# Liver proteome of WKY control rats, ZSF1 obese HFpEF rats and semaglutide-treated ZSF1 obese rats

ZSF1 obese rats come from a cross between the ZDF and SHHF strains and carry two distinct leptin receptor mutations. They become obese, diabetic and hypertensive, and develop heart failure with preserved ejection fraction (HFpEF). Here whole liver was compared across three groups: untreated ZSF1 obese rats, ZSF1 obese rats given semaglutide, and lean Wistar-Kyoto (WKY) rats as controls. Semaglutide is a long-acting GLP-1 receptor agonist that lowers appetite, body weight and blood glucose.

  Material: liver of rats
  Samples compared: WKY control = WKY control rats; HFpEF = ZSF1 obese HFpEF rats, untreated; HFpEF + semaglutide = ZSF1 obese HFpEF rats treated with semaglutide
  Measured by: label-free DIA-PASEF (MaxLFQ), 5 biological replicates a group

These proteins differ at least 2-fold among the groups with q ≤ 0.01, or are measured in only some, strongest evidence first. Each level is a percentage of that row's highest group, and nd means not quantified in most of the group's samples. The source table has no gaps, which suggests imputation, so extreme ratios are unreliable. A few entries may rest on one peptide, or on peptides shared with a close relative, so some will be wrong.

gene	accession	WKY control	HFpEF	HFpEF + semaglutide
Fasn	P12785	17	100	77
Sult1c1	P50237	100	11	21
Adhfe1	Q4QQW3	22	100	88
Lss	P48450	100	20	26
Cdh17	P55281	100	17	20
Ephx2	P80299	8	100	86
Tkfc	Q4KLZ6	27	100	81
Me1	P13697	21	100	88
Aldh1a1	P51647	23	100	94
Crot	P11466	26	89	100
Acly	P16638	26	100	91
Aox3	Q5QE80	100	25	33
Pklr	P12928	29	100	87
Sult1e1	P52844	100	30	29
Serpina3l	P05544	100	26	34
Cyp1a2	P04799	100	31	42
Hsd17b2	Q62730	100	26	35
Igg-2a	P20760	100	25	27
Mx2	P18589	100	21	29
Apoc3	P06759	14	100	59
Ces1f	Q64573	100	33	39
Cyp2a2	P15149	38	83	100
Cyp17a1	P11715	25	92	100
Scd1	P07308	25	94	100
Dlat	P08461	37	100	91
Cyp4a2	P20816	41	100	87
Q63010	Q63010	100	40	51
Acaca	P11497	42	98	100
Fmo5	Q8K4C0	100	37	36
Ca3	P14141	100	34	38
S100a8	P50115	100	54	25
Ldha	P04642	42	100	91
Thrsp	P04143	28	100	61
Nat8	Q9QXT3	100	33	39
Apoa4	P02651	26	100	53
Q5U2Q3	Q5U2Q3	40	100	74
Apoc2	G3V8D4	26	100	57
Acsm5	Q6AYT9	100	46	45
Gpi	Q6P6V0	44	100	77
Apoa1	P04639	29	100	58
Prodh2	Q2V057	41	100	95
Tmlhe	Q91ZW6	40	100	90
Pon3	Q68FP2	100	44	49
Oat	P04182	100	35	50
Tsc22d1	P62501	36	99	100
Acox2	P97562	100	44	47
Agxt2	Q64565	47	100	89
P21794	P21794	22	20	100
Ugt2b1	P09875	100	45	49
Tymp	Q5FVR2	47	88	100
P20767	P20767	100	38	30
Fads1	Q920R3	100	40	70
Cyp2c6	P05178	100	46	50
Cyp2c13	P20814	100	36	46
Hsd17b6	O54753	43	100	92
Bhmt2	Q68FT5	48	96	100
Pyroxd2	Q68FT3	46	88	100
Hacl1	Q8CHM7	100	58	49
Ces2e	G3V7J5	100	100	24
Dhtkd1	Q4KLP0	100	47	46
Cyp3a2	P05183	100	44	57
Apoc1	P19939	29	100	74
Ces1d	P16303	100	45	60
Apoa2	P04638	31	100	70
Pgd	P85968	46	93	100
Cyp2e1	P05182	100	43	61
Hmgn3	Q66H40	100	39	30
Cyp2c70	P19225	100	49	59
Keg1	Q9Z2Y0	100	39	50
G6pdx	P05370	44	100	83
S100a9	P50116	100	50	33
Oas1a	Q05961	100	44	42
Fabp7	P55051	100	44	47
Ctsh	P00786	100	52	46
Serpina3k	P05545	100	48	61
P20759	P20759	100	34	46
Cyp2c11	P08683	100	56	47
Lrrc59	Q5RJR8	63	100	36
Cyp7b1	Q63688	100	38	39
Apoc4	P55797	38	100	73
Cbr1	P47727	50	100	91
Cdo1	P21816	100	41	58
Pon1	P55159	100	53	49
Cotl1	B0BNA5	100	58	50
Cox6a1	P10818	67	100	45
Cmpk1	Q4KM73	45	100	66
Dbi	P11030	40	57	100
Slc6a9	P28572	39	98	100
Acot1	O88267	44	99	100
Arpp19	Q712U5	43	100	92
Cyp7a1	P18125	100	50	66
Acaa1b	P07871	41	100	63
Icam1	Q00238	46	100	71
Gapdh	P04797	49	100	96
Msmo1	O35532	100	47	74
Man2c1	P21139	48	99	100
Lrrfip1	Q66HF9	46	93	100
Cuta	Q6MGD0	61	100	44
Slc25a18	Q505J6	43	100	87
Epb41l1	Q9WTP0	100	48	66
Wfdc2	Q8CHN3	49	100	92

De novo lipogenesis enzymes (fatty acid synthase, ATP-citrate synthase, malic enzyme, acetyl-CoA carboxylase 1, stearoyl-CoA desaturase 1 and liver pyruvate kinase) are several-fold lower in WKY liver than in ZSF1 obese liver, and stay high in semaglutide-treated animals. This is consistent with hyperinsulinaemic, lipogenic livers in this model. WKY is a genetically different strain, so some differences may reflect genetic background rather than disease.